Cardiolipin molecular species in mitochondria-enriched fractions of human HEK293T cells supplemented with linoleic or linolenic acid

Human HEK293T cells expressing a doxycycline-inducible, EGFP-tagged version of the complex I subunit NDUFA1 were fed for 72 hours with 50 µM linoleic acid (18:2) or linolenic acid (18:3) bound to fatty-acid-free BSA, or with BSA carrying only the ethanol vehicle. Linolenic acid is typical of plant membranes, whereas human cardiolipin is normally rich in linoleoyl chains. Cardiolipin is the four-chain phospholipid of the inner mitochondrial membrane that binds respiratory complexes. Its molecular species were measured in crude mitochondria-enriched fractions by targeted LC-MS/MS in negative ion mode.

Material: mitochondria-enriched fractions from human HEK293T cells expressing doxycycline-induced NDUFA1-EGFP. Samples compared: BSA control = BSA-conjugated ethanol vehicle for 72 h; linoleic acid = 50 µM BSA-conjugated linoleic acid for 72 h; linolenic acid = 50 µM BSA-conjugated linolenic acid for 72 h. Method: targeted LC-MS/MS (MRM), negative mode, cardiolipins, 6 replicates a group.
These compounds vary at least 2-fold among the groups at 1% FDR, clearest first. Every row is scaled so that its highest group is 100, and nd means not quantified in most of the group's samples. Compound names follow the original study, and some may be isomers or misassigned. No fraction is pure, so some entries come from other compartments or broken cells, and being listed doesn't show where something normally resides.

CL 18:2_18:2_18:2_18:2: BSA control = 5, linoleic acid = 100, linolenic acid = 12; CL 16:1_18:1_18:1_18:2: BSA control = 100, linoleic acid = 26, linolenic acid = 9; CL 18:1_18:1_18:1_18:2 or CL 18:0_18:1_18:2_18:2: BSA control = 100, linoleic acid = 24, linolenic acid = 10; CL 16:1_18:2_18:2_18:2: BSA control = 13, linoleic acid = 100, linolenic acid = 28; CL 18:1_18:1_18:2_18:2: BSA control = 85, linoleic acid = 100, linolenic acid = 17; CL 16:1_16:1_18:1_18:2 or CL 16:0_16:1_18:2_18:2: BSA control = 100, linoleic acid = 39, linolenic acid = 17; CL 16:0_16:1_16:1_18:2: BSA control = 100, linoleic acid = 25, linolenic acid = 24; CL 16:1_16:1_16:1_18:2: BSA control = 100, linoleic acid = 37, linolenic acid = 22.

Tetralinoleoyl cardiolipin, CL 18:2_18:2_18:2_18:2, CL 16:1_18:2_18:2_18:2 and CL 18:1_18:1_18:2_18:2 are highest after linoleic acid feeding, consistent with the supplied 18:2 chain being built into cardiolipin. Species rich in 16:1 and 18:1 chains, such as CL 16:1_18:1_18:1_18:2 and CL 16:1_16:1_16:1_18:2, are highest in the BSA control, and most of these species are lowest after linolenic acid. Replicates vary considerably, and the fractions are mitochondria-enriched rather than pure.